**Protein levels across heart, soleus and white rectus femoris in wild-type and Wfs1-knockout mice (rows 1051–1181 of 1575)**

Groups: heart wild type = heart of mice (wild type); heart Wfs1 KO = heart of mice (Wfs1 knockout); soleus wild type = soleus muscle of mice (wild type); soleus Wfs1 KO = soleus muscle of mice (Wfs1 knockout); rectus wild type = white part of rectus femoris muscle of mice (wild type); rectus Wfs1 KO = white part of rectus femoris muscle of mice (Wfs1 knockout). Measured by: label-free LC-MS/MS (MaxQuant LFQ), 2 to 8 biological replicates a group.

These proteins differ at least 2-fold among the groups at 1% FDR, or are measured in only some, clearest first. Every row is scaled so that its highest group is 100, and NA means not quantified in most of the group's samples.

Macrophage migration inhibitory factor (Mif): heart wild type = 37, heart Wfs1 KO = 35, soleus wild type = 48, soleus Wfs1 KO = 67, rectus wild type = 100, rectus Wfs1 KO = 62; Carbonyl reductase [NADPH] 2 (Cbr2): heart wild type = 35, heart Wfs1 KO = 34, soleus wild type = 13, soleus Wfs1 KO = 15, rectus wild type = 100, rectus Wfs1 KO = 42; Rab GDP dissociation inhibitor beta (Gdi2): heart wild type = 43, heart Wfs1 KO = 46, soleus wild type = 85, soleus Wfs1 KO = 100, rectus wild type = 77, rectus Wfs1 KO = 72; Secernin-2 (Scrn2): heart wild type = 27, heart Wfs1 KO = 28, soleus wild type = 36, soleus Wfs1 KO = 52, rectus wild type = 100, rectus Wfs1 KO = 51; Nucleobindin-1 (Nucb1): heart wild type = 39, heart Wfs1 KO = 42, soleus wild type = 48, soleus Wfs1 KO = 100, rectus wild type = 46, rectus Wfs1 KO = 82; Protein Hook homolog 3 (Hook3): heart wild type = 32, heart Wfs1 KO = 23, soleus wild type = 61, soleus Wfs1 KO = 40, rectus wild type = 100, rectus Wfs1 KO = 59; 26S proteasome non-ATPase regulatory subunit 1 (Psmd1): heart wild type = 44, heart Wfs1 KO = 42, soleus wild type = 85, soleus Wfs1 KO = 83, rectus wild type = 100, rectus Wfs1 KO = 69; Actin, alpha cardiac muscle 1 (Actc1): heart wild type = 94, heart Wfs1 KO = 100, soleus wild type = 31, soleus Wfs1 KO = 37, rectus wild type = 47, rectus Wfs1 KO = 27.
Large ribosomal subunit protein bL9m (Mrpl9): heart wild type = 100, heart Wfs1 KO = 100, soleus wild type = 57, soleus Wfs1 KO = 50, rectus wild type = 32, rectus Wfs1 KO = 34; Annexin A4 (Anxa4): heart wild type = 20, heart Wfs1 KO = 21, soleus wild type = 100, soleus Wfs1 KO = 32, rectus wild type = 56, rectus Wfs1 KO = 19; Creatine kinase B-type (Ckb): heart wild type = 100, heart Wfs1 KO = 82, soleus wild type = 61, soleus Wfs1 KO = 59, rectus wild type = 36, rectus Wfs1 KO = 38; UV excision repair protein RAD23 (Rad23a): heart wild type = 30, heart Wfs1 KO = 34, soleus wild type = 54, soleus Wfs1 KO = 40, rectus wild type = 100, rectus Wfs1 KO = 62; Probable cysteine--tRNA ligase, mitochondrial (Cars2): heart wild type = 100, heart Wfs1 KO = 97, soleus wild type = 20, soleus Wfs1 KO = 25, rectus wild type = 31, rectus Wfs1 KO = 27; Rho GDP-dissociation inhibitor 1 (Arhgdia): heart wild type = 37, heart Wfs1 KO = 40, soleus wild type = 71, soleus Wfs1 KO = 100, rectus wild type = 77, rectus Wfs1 KO = 72; C-1-tetrahydrofolate synthase, cytoplasmic (Mthfd1): heart wild type = 36, heart Wfs1 KO = 48, soleus wild type = 50, soleus Wfs1 KO = 74, rectus wild type = 100, rectus Wfs1 KO = 84; 26S proteasome non-ATPase regulatory subunit 2 (Psmd2): heart wild type = 44, heart Wfs1 KO = 45, soleus wild type = 94, soleus Wfs1 KO = 82, rectus wild type = 100, rectus Wfs1 KO = 70.
Presenilin-associated rhomboid-like protein, mitochondrial (Parl): heart wild type = 100, heart Wfs1 KO = 49, soleus wild type = 20, soleus Wfs1 KO = 23, rectus wild type = 12, rectus Wfs1 KO = 13; Prenylcysteine oxidase 1 (Pcyox1): heart wild type = 44, heart Wfs1 KO = 32, soleus wild type = 39, soleus Wfs1 KO = 61, rectus wild type = 99, rectus Wfs1 KO = 100; Adenosine 5'-monophosphoramidase HINT1 (Hint1): heart wild type = 33, heart Wfs1 KO = 35, soleus wild type = 50, soleus Wfs1 KO = 73, rectus wild type = 100, rectus Wfs1 KO = 55; COP9 signalosome complex subunit 8 (Cops8): heart wild type = 35, heart Wfs1 KO = 41, soleus wild type = 68, soleus Wfs1 KO = 60, rectus wild type = 100, rectus Wfs1 KO = 66; Mitochondrial import inner membrane translocase subunit Tim8 B (Timm8b): heart wild type = 93, heart Wfs1 KO = 100, soleus wild type = NA, soleus Wfs1 KO = 36, rectus wild type = NA, rectus Wfs1 KO = 22; Mitochondrial import inner membrane translocase subunit Tim29 (Timm29): heart wild type = 76, heart Wfs1 KO = 100, soleus wild type = 21, soleus Wfs1 KO = 16, rectus wild type = NA, rectus Wfs1 KO = NA; von Willebrand factor A domain-containing protein 5A (Vwa5a): heart wild type = 36, heart Wfs1 KO = 41, soleus wild type = 72, soleus Wfs1 KO = 100, rectus wild type = 60, rectus Wfs1 KO = 93; NAD kinase 2, mitochondrial (Nadk2): heart wild type = 100, heart Wfs1 KO = 83, soleus wild type = 42, soleus Wfs1 KO = 37, rectus wild type = 29, rectus Wfs1 KO = 45.
Enolase-phosphatase E1 (Enoph1): heart wild type = 17, heart Wfs1 KO = 21, soleus wild type = 94, soleus Wfs1 KO = 83, rectus wild type = 100, rectus Wfs1 KO = 62; Xaa-Arg dipeptidase (Pm20d2): heart wild type = 81, heart Wfs1 KO = 100, soleus wild type = 57, soleus Wfs1 KO = 80, rectus wild type = 20, rectus Wfs1 KO = 25; Elongin-B (Elob): heart wild type = 45, heart Wfs1 KO = 42, soleus wild type = 48, soleus Wfs1 KO = 71, rectus wild type = 100, rectus Wfs1 KO = 65; Protein phosphatase inhibitor 2 (Ppp1r2): heart wild type = 43, heart Wfs1 KO = 24, soleus wild type = 100, soleus Wfs1 KO = 91, rectus wild type = 72, rectus Wfs1 KO = 43; Serine/threonine-protein phosphatase 2A 55 kDa regulatory subunit B alpha isoform (Ppp2r2a): heart wild type = 44, heart Wfs1 KO = 48, soleus wild type = 59, soleus Wfs1 KO = 56, rectus wild type = 100, rectus Wfs1 KO = 61; Cyclic GMP-AMP phosphodiesterase SMPDL3A (Smpdl3a): heart wild type = 36, heart Wfs1 KO = 39, soleus wild type = 58, soleus Wfs1 KO = 72, rectus wild type = 100, rectus Wfs1 KO = 74; Citrate synthase (Csl): heart wild type = 100, heart Wfs1 KO = 89, soleus wild type = NA, soleus Wfs1 KO = 45, rectus wild type = 20, rectus Wfs1 KO = NA; Fumarylacetoacetase (Fah): heart wild type = 88, heart Wfs1 KO = 100, soleus wild type = 21, soleus Wfs1 KO = 14, rectus wild type = 18, rectus Wfs1 KO = 84.
Arginine--tRNA ligase, cytoplasmic (Rars1): heart wild type = 26, heart Wfs1 KO = 33, soleus wild type = 50, soleus Wfs1 KO = 84, rectus wild type = 100, rectus Wfs1 KO = 69; Acetyl-CoA carboxylase 2 (Acacb): heart wild type = 100, heart Wfs1 KO = 95, soleus wild type = 81, soleus Wfs1 KO = 19, rectus wild type = 76, rectus Wfs1 KO = 67; Phosphomannomutase 2 (Pmm2): heart wild type = 33, heart Wfs1 KO = 32, soleus wild type = 67, soleus Wfs1 KO = 100, rectus wild type = 75, rectus Wfs1 KO = 58; Tumor protein D52 (Tpd52): heart wild type = 32, heart Wfs1 KO = 20, soleus wild type = 98, soleus Wfs1 KO = 89, rectus wild type = 81, rectus Wfs1 KO = 100; Small muscular protein (Smpx): heart wild type = 100, heart Wfs1 KO = 92, soleus wild type = 40, soleus Wfs1 KO = 35, rectus wild type = 48, rectus Wfs1 KO = 21; Growth factor receptor-bound protein 14 (Grb14): heart wild type = 44, heart Wfs1 KO = 42, soleus wild type = 100, soleus Wfs1 KO = 12, rectus wild type = NA, rectus Wfs1 KO = NA; Glutamate--cysteine ligase catalytic subunit (Gclc): heart wild type = 17, heart Wfs1 KO = NA, soleus wild type = 100, soleus Wfs1 KO = 62, rectus wild type = 15, rectus Wfs1 KO = 24; Peptidyl-prolyl cis-trans isomerase NIMA-interacting 1 (Pin1): heart wild type = 23, heart Wfs1 KO = 20, soleus wild type = 94, soleus Wfs1 KO = 100, rectus wild type = 25, rectus Wfs1 KO = 19.
Mitochondrial proton/calcium exchanger protein (Letm1): heart wild type = 100, heart Wfs1 KO = 92, soleus wild type = 88, soleus Wfs1 KO = 68, rectus wild type = 31, rectus Wfs1 KO = 67; Signal peptidase complex catalytic subunit SEC11A (Sec11a): heart wild type = NA, heart Wfs1 KO = NA, soleus wild type = 27, soleus Wfs1 KO = 78, rectus wild type = 16, rectus Wfs1 KO = 100; Haloacid dehalogenase-like hydrolase domain-containing 5 (Hdhd5): heart wild type = 35, heart Wfs1 KO = 37, soleus wild type = 91, soleus Wfs1 KO = 100, rectus wild type = 28, rectus Wfs1 KO = 56; Carboxylesterase 1D (Ces1d): heart wild type = 33, heart Wfs1 KO = 38, soleus wild type = 20, soleus Wfs1 KO = 20, rectus wild type = 54, rectus Wfs1 KO = 100; Voltage-dependent calcium channel gamma-1 subunit (Cacng1): heart wild type = NA, heart Wfs1 KO = NA, soleus wild type = 16, soleus Wfs1 KO = 23, rectus wild type = 100, rectus Wfs1 KO = 80; Plastin-2 (Lcp1): heart wild type = 24, heart Wfs1 KO = 24, soleus wild type = 43, soleus Wfs1 KO = 100, rectus wild type = 64, rectus Wfs1 KO = 100; Cullin-1 (Cul1): heart wild type = 43, heart Wfs1 KO = 42, soleus wild type = 29, soleus Wfs1 KO = 25, rectus wild type = 100, rectus Wfs1 KO = 26; Complement C5 (C5): heart wild type = 100, heart Wfs1 KO = 65, soleus wild type = 17, soleus Wfs1 KO = 50, rectus wild type = 46, rectus Wfs1 KO = 42.
Early endosome antigen 1 (Eea1): heart wild type = 34, heart Wfs1 KO = 18, soleus wild type = 78, soleus Wfs1 KO = 100, rectus wild type = 34, rectus Wfs1 KO = 69; Geranylgeranyl transferase type-2 subunit alpha (Rabggta): heart wild type = 35, heart Wfs1 KO = 29, soleus wild type = 65, soleus Wfs1 KO = 89, rectus wild type = 100, rectus Wfs1 KO = 59; Protein phosphatase 1 regulatory subunit 14B (Ppp1r14b): heart wild type = 24, heart Wfs1 KO = 14, soleus wild type = 62, soleus Wfs1 KO = 36, rectus wild type = 100, rectus Wfs1 KO = 33; Protein NipSnap homolog 2 (Nipsnap2): heart wild type = 90, heart Wfs1 KO = 95, soleus wild type = 100, soleus Wfs1 KO = 91, rectus wild type = 34, rectus Wfs1 KO = 81; Guanine deaminase (Gda): heart wild type = 38, heart Wfs1 KO = 42, soleus wild type = 55, soleus Wfs1 KO = 88, rectus wild type = 53, rectus Wfs1 KO = 100; Dynamin-1-like protein (Dnm1l): heart wild type = 89, heart Wfs1 KO = 87, soleus wild type = 100, soleus Wfs1 KO = 29, rectus wild type = 83, rectus Wfs1 KO = 41; Parathymosin (Ptms): heart wild type = 42, heart Wfs1 KO = 23, soleus wild type = 63, soleus Wfs1 KO = 100, rectus wild type = 63, rectus Wfs1 KO = 82; Sorting nexin-12 (Snx12): heart wild type = 44, heart Wfs1 KO = 35, soleus wild type = 28, soleus Wfs1 KO = 20, rectus wild type = 100, rectus Wfs1 KO = 34.
Vimentin (Vim): heart wild type = 100, heart Wfs1 KO = 96, soleus wild type = 20, soleus Wfs1 KO = 59, rectus wild type = 30, rectus Wfs1 KO = 85; Superoxide dismutase [Mn], mitochondrial (Sod2): heart wild type = 98, heart Wfs1 KO = 100, soleus wild type = 63, soleus Wfs1 KO = 46, rectus wild type = 35, rectus Wfs1 KO = 45; Far upstream element-binding protein 2 (Khsrp): heart wild type = 33, heart Wfs1 KO = 18, soleus wild type = 52, soleus Wfs1 KO = 100, rectus wild type = 51, rectus Wfs1 KO = 54; Glycerol-3-phosphate acyltransferase 3 (Gpat3): heart wild type = NA, heart Wfs1 KO = NA, soleus wild type = 41, soleus Wfs1 KO = 16, rectus wild type = 53, rectus Wfs1 KO = 100; Proteasome subunit alpha type-3 (Psma3): heart wild type = 45, heart Wfs1 KO = 53, soleus wild type = 82, soleus Wfs1 KO = 99, rectus wild type = 100, rectus Wfs1 KO = 91; Proteasome subunit beta type-4 (Psmb4): heart wild type = 43, heart Wfs1 KO = 43, soleus wild type = 73, soleus Wfs1 KO = 83, rectus wild type = 100, rectus Wfs1 KO = 89; Acyl-coenzyme A thioesterase THEM4 (Them4): heart wild type = 100, heart Wfs1 KO = 58, soleus wild type = 31, soleus Wfs1 KO = 26, rectus wild type = 16, rectus Wfs1 KO = 21; Epidermal growth factor receptor (Egfr): heart wild type = 74, heart Wfs1 KO = 33, soleus wild type = 83, soleus Wfs1 KO = 23, rectus wild type = 100, rectus Wfs1 KO = 38.
V-type proton ATPase subunit B, brain isoform (Atp6v1b2): heart wild type = 39, heart Wfs1 KO = 41, soleus wild type = 72, soleus Wfs1 KO = 89, rectus wild type = 81, rectus Wfs1 KO = 100; Transforming, acidic coiled-coil containing protein 2 (Tacc2): heart wild type = 36, heart Wfs1 KO = 29, soleus wild type = 76, soleus Wfs1 KO = 100, rectus wild type = 62, rectus Wfs1 KO = 52; Mammalian ependymin-related protein 1 (Epdr1): heart wild type = NA, heart Wfs1 KO = NA, soleus wild type = 72, soleus Wfs1 KO = 100, rectus wild type = 32, rectus Wfs1 KO = 49; Proteasome subunit alpha type-1 (Psma1): heart wild type = 49, heart Wfs1 KO = 47, soleus wild type = 83, soleus Wfs1 KO = 96, rectus wild type = 100, rectus Wfs1 KO = 92; Microtubule-associated protein RP/EB family member 3 (Mapre3): heart wild type = 30, heart Wfs1 KO = 46, soleus wild type = 28, soleus Wfs1 KO = 38, rectus wild type = 100, rectus Wfs1 KO = 75; Solute carrier family 37 (Glucose-6-phosphate transporter), member 4 (Slc37a4): heart wild type = NA, heart Wfs1 KO = NA, soleus wild type = NA, soleus Wfs1 KO = NA, rectus wild type = 100, rectus Wfs1 KO = 34; Selenide, water dikinase 1 (Sephs1): heart wild type = 34, heart Wfs1 KO = 43, soleus wild type = 88, soleus Wfs1 KO = 60, rectus wild type = 100, rectus Wfs1 KO = 72; Eukaryotic translation initiation factor 4E (Eif4e): heart wild type = 41, heart Wfs1 KO = 46, soleus wild type = 48, soleus Wfs1 KO = 90, rectus wild type = 100, rectus Wfs1 KO = 79.
Iron-sulfur cluster assembly 1 homolog, mitochondrial (Isca1): heart wild type = 100, heart Wfs1 KO = 81, soleus wild type = 17, soleus Wfs1 KO = 23, rectus wild type = NA, rectus Wfs1 KO = 31; 3-hydroxyisobutyryl-CoA hydrolase, mitochondrial (Hibch): heart wild type = 100, heart Wfs1 KO = 86, soleus wild type = 63, soleus Wfs1 KO = 55, rectus wild type = 39, rectus Wfs1 KO = 64; Calpain-2 catalytic subunit (Capn2): heart wild type = 47, heart Wfs1 KO = 43, soleus wild type = 100, soleus Wfs1 KO = 87, rectus wild type = 91, rectus Wfs1 KO = 60; Progranulin (Grn): heart wild type = 41, heart Wfs1 KO = 14, soleus wild type = 15, soleus Wfs1 KO = 63, rectus wild type = 53, rectus Wfs1 KO = 100; 26S proteasome regulatory subunit 6A (Psmc3): heart wild type = 46, heart Wfs1 KO = 50, soleus wild type = 90, soleus Wfs1 KO = 76, rectus wild type = 100, rectus Wfs1 KO = 76; Small ribosomal subunit protein mS27 (Mrps27): heart wild type = 88, heart Wfs1 KO = 100, soleus wild type = 53, soleus Wfs1 KO = 19, rectus wild type = 27, rectus Wfs1 KO = 18; EEF1A lysine methyltransferase 1 (Eef1akmt1): heart wild type = 19, heart Wfs1 KO = NA, soleus wild type = 51, soleus Wfs1 KO = 100, rectus wild type = 62, rectus Wfs1 KO = 36; LIM domain-binding protein 3 (Ldb3): heart wild type = 39, heart Wfs1 KO = 42, soleus wild type = 31, soleus Wfs1 KO = 62, rectus wild type = 100, rectus Wfs1 KO = 80.
Transgelin-2 (Tagln2): heart wild type = 60, heart Wfs1 KO = 64, soleus wild type = 64, soleus Wfs1 KO = 100, rectus wild type = 39, rectus Wfs1 KO = 92; Mitochondrial import inner membrane translocase subunit Tim9 (Timm9): heart wild type = 89, heart Wfs1 KO = 100, soleus wild type = 64, soleus Wfs1 KO = 60, rectus wild type = 34, rectus Wfs1 KO = 46; E3 ubiquitin-protein ligase CHIP (Stub1): heart wild type = 66, heart Wfs1 KO = 100, soleus wild type = 89, soleus Wfs1 KO = 77, rectus wild type = 24, rectus Wfs1 KO = 52; Tetraspanin-8 (Tspan8): heart wild type = NA, heart Wfs1 KO = NA, soleus wild type = NA, soleus Wfs1 KO = 19, rectus wild type = 100, rectus Wfs1 KO = 51; Mitogen-activated protein kinase kinase kinase 20 (Map3k20): heart wild type = 33, heart Wfs1 KO = 36, soleus wild type = 100, soleus Wfs1 KO = 71, rectus wild type = 65, rectus Wfs1 KO = 51; 14-3-3 protein epsilon (Ywhae): heart wild type = 48, heart Wfs1 KO = 51, soleus wild type = 47, soleus Wfs1 KO = 50, rectus wild type = 100, rectus Wfs1 KO = 62; Annexin A1 (Anxa1): heart wild type = 35, heart Wfs1 KO = 39, soleus wild type = 85, soleus Wfs1 KO = 85, rectus wild type = 100, rectus Wfs1 KO = 26; Platelet endothelial cell adhesion molecule (Pecam1): heart wild type = 18, heart Wfs1 KO = 20, soleus wild type = 22, soleus Wfs1 KO = 100, rectus wild type = NA, rectus Wfs1 KO = NA.
Pyruvate dehydrogenase phosphatase regulatory subunit, mitochondrial (Pdpr): heart wild type = 44, heart Wfs1 KO = 38, soleus wild type = 100, soleus Wfs1 KO = 87, rectus wild type = 80, rectus Wfs1 KO = 96; BolA-like protein 2 (Bola2): heart wild type = 30, heart Wfs1 KO = 51, soleus wild type = 95, soleus Wfs1 KO = 100, rectus wild type = 95, rectus Wfs1 KO = 69; Basal cell adhesion molecule (Bcam): heart wild type = 100, heart Wfs1 KO = 93, soleus wild type = 73, soleus Wfs1 KO = 61, rectus wild type = 27, rectus Wfs1 KO = 72; Small ribosomal subunit protein eS12 (Rps12): heart wild type = 81, heart Wfs1 KO = 100, soleus wild type = 32, soleus Wfs1 KO = 34, rectus wild type = 41, rectus Wfs1 KO = 36; Plastin-3 (Pls3): heart wild type = 49, heart Wfs1 KO = 56, soleus wild type = 80, soleus Wfs1 KO = 100, rectus wild type = 42, rectus Wfs1 KO = 85; Elongation factor Ts, mitochondrial (Tsfm): heart wild type = 100, heart Wfs1 KO = 96, soleus wild type = 66, soleus Wfs1 KO = 51, rectus wild type = 34, rectus Wfs1 KO = 51; Peroxiredoxin-4 (Prdx4): heart wild type = 34, heart Wfs1 KO = 35, soleus wild type = 61, soleus Wfs1 KO = 68, rectus wild type = 100, rectus Wfs1 KO = 67; Inositol-3-phosphate synthase 1 (Isyna1): heart wild type = 42, heart Wfs1 KO = 100, soleus wild type = 29, soleus Wfs1 KO = 37, rectus wild type = NA, rectus Wfs1 KO = 20.
Muscular LMNA-interacting protein (Mlip): heart wild type = 100, heart Wfs1 KO = 80, soleus wild type = 18, soleus Wfs1 KO = 33, rectus wild type = 33, rectus Wfs1 KO = 32; Signal recognition particle receptor subunit alpha (Srpra): heart wild type = 89, heart Wfs1 KO = 89, soleus wild type = 29, soleus Wfs1 KO = 40, rectus wild type = 86, rectus Wfs1 KO = 100; ATP-dependent RNA helicase DHX15 (Dhx15): heart wild type = 80, heart Wfs1 KO = 100, soleus wild type = 21, soleus Wfs1 KO = 34, rectus wild type = 41, rectus Wfs1 KO = 60; Signal transducer and activator of transcription 3 (Stat3): heart wild type = 93, heart Wfs1 KO = 100, soleus wild type = 76, soleus Wfs1 KO = 97, rectus wild type = 28, rectus Wfs1 KO = 28; Flavin-containing monooxygenase 1 (Fmo1): heart wild type = 29, heart Wfs1 KO = 34, soleus wild type = 53, soleus Wfs1 KO = 74, rectus wild type = 32, rectus Wfs1 KO = 100; Ketimine reductase mu-crystallin (Crym): heart wild type = NA, heart Wfs1 KO = NA, soleus wild type = 22, soleus Wfs1 KO = 41, rectus wild type = 18, rectus Wfs1 KO = 100; Vacuolar protein sorting-associated protein 28 homolog (Vps28): heart wild type = 38, heart Wfs1 KO = 56, soleus wild type = 65, soleus Wfs1 KO = 35, rectus wild type = 100, rectus Wfs1 KO = 32; DNA fragmentation factor subunit alpha (Dffa): heart wild type = NA, heart Wfs1 KO = NA, soleus wild type = 100, soleus Wfs1 KO = 56, rectus wild type = 32, rectus Wfs1 KO = 22.
Acylamino-acid-releasing enzyme (Apeh): heart wild type = 49, heart Wfs1 KO = 40, soleus wild type = 64, soleus Wfs1 KO = 70, rectus wild type = 100, rectus Wfs1 KO = 80; Proline rich basic protein 1 (Prob1): heart wild type = 100, heart Wfs1 KO = 41, soleus wild type = 56, soleus Wfs1 KO = 89, rectus wild type = 20, rectus Wfs1 KO = 25; Nesprin-1 (Syne1): heart wild type = 27, heart Wfs1 KO = 32, soleus wild type = 16, soleus Wfs1 KO = 17, rectus wild type = 100, rectus Wfs1 KO = 38; Prefoldin subunit 1 (Pfdn1): heart wild type = 32, heart Wfs1 KO = 48, soleus wild type = 78, soleus Wfs1 KO = 81, rectus wild type = 100, rectus Wfs1 KO = 87; Arsenite methyltransferase (As3mt): heart wild type = 45, heart Wfs1 KO = 39, soleus wild type = 85, soleus Wfs1 KO = 86, rectus wild type = 100, rectus Wfs1 KO = 66; Protein phosphatase 1 regulatory subunit 7 (Ppp1r7): heart wild type = 42, heart Wfs1 KO = 40, soleus wild type = 63, soleus Wfs1 KO = 70, rectus wild type = 100, rectus Wfs1 KO = 59; Nuclear transport factor 2 (Nutf2): heart wild type = 38, heart Wfs1 KO = 40, soleus wild type = 82, soleus Wfs1 KO = 78, rectus wild type = 100, rectus Wfs1 KO = 57; Nucleolar protein 3 (Nol3): heart wild type = 45, heart Wfs1 KO = 44, soleus wild type = 32, soleus Wfs1 KO = 37, rectus wild type = 100, rectus Wfs1 KO = 61.
Calcium/calmodulin-dependent protein kinase type 1 (Camk1): heart wild type = 40, heart Wfs1 KO = 35, soleus wild type = 34, soleus Wfs1 KO = 41, rectus wild type = 100, rectus Wfs1 KO = 35; Ras suppressor protein 1 (Rsu1): heart wild type = 84, heart Wfs1 KO = 100, soleus wild type = 37, soleus Wfs1 KO = 52, rectus wild type = 82, rectus Wfs1 KO = 68; Methylosome protein WDR77 (Wdr77): heart wild type = 37, heart Wfs1 KO = 39, soleus wild type = 61, soleus Wfs1 KO = 100, rectus wild type = 79, rectus Wfs1 KO = 74; 26S proteasome regulatory subunit 10B (Psmc6): heart wild type = 46, heart Wfs1 KO = 50, soleus wild type = 89, soleus Wfs1 KO = 77, rectus wild type = 100, rectus Wfs1 KO = 75; COP9 signalosome complex subunit 7a (Cops7a): heart wild type = 40, heart Wfs1 KO = 40, soleus wild type = 58, soleus Wfs1 KO = 68, rectus wild type = 100, rectus Wfs1 KO = 72; Brain acid soluble protein 1 (Basp1): heart wild type = 42, heart Wfs1 KO = 23, soleus wild type = 42, soleus Wfs1 KO = 52, rectus wild type = 100, rectus Wfs1 KO = 67; Mitochondrial import inner membrane translocase subunit Tim10 B (Timm10b): heart wild type = 99, heart Wfs1 KO = 100, soleus wild type = 46, soleus Wfs1 KO = 29, rectus wild type = NA, rectus Wfs1 KO = 33; Myosin-8 (Myh8): heart wild type = NA, heart Wfs1 KO = NA, soleus wild type = 40, soleus Wfs1 KO = 19, rectus wild type = 100, rectus Wfs1 KO = 48.
Cathepsin B (Ctsb): heart wild type = 48, heart Wfs1 KO = 49, soleus wild type = 52, soleus Wfs1 KO = 37, rectus wild type = 70, rectus Wfs1 KO = 100; Ig gamma-3 chain C region (Ighg3): heart wild type = 100, heart Wfs1 KO = 58, soleus wild type = 84, soleus Wfs1 KO = 18, rectus wild type = 68, rectus Wfs1 KO = 36; Acylphosphatase-1 (Acyp1): heart wild type = 41, heart Wfs1 KO = 37, soleus wild type = 54, soleus Wfs1 KO = 50, rectus wild type = 100, rectus Wfs1 KO = 48; Cytochrome b5 (Cyb5a): heart wild type = 99, heart Wfs1 KO = 100, soleus wild type = 33, soleus Wfs1 KO = 34, rectus wild type = 28, rectus Wfs1 KO = 57; ATP-dependent RNA helicase DDX3Y (Ddx3y): heart wild type = 53, heart Wfs1 KO = 63, soleus wild type = 33, soleus Wfs1 KO = 60, rectus wild type = 29, rectus Wfs1 KO = 100; Cystatin-B (Cstb): heart wild type = 37, heart Wfs1 KO = 35, soleus wild type = 74, soleus Wfs1 KO = 100, rectus wild type = 89, rectus Wfs1 KO = 89; Aly/REF export factor 2 (Alyref2/Alyref): heart wild type = NA, heart Wfs1 KO = NA, soleus wild type = 32, soleus Wfs1 KO = 100, rectus wild type = 17, rectus Wfs1 KO = 76; G-rich sequence factor 1 (Grsf1): heart wild type = 94, heart Wfs1 KO = 100, soleus wild type = 55, soleus Wfs1 KO = 40, rectus wild type = 27, rectus Wfs1 KO = 64.
Small ribosomal subunit protein eS27 (Rps27): heart wild type = 92, heart Wfs1 KO = 100, soleus wild type = 26, soleus Wfs1 KO = 42, rectus wild type = 63, rectus Wfs1 KO = 34; Nidogen-1 (Nid1): heart wild type = 100, heart Wfs1 KO = 93, soleus wild type = 26, soleus Wfs1 KO = 34, rectus wild type = 29, rectus Wfs1 KO = 43; Nuclear protein localization protein 4 homolog (Nploc4): heart wild type = 40, heart Wfs1 KO = 35, soleus wild type = 70, soleus Wfs1 KO = 100, rectus wild type = 74, rectus Wfs1 KO = 72.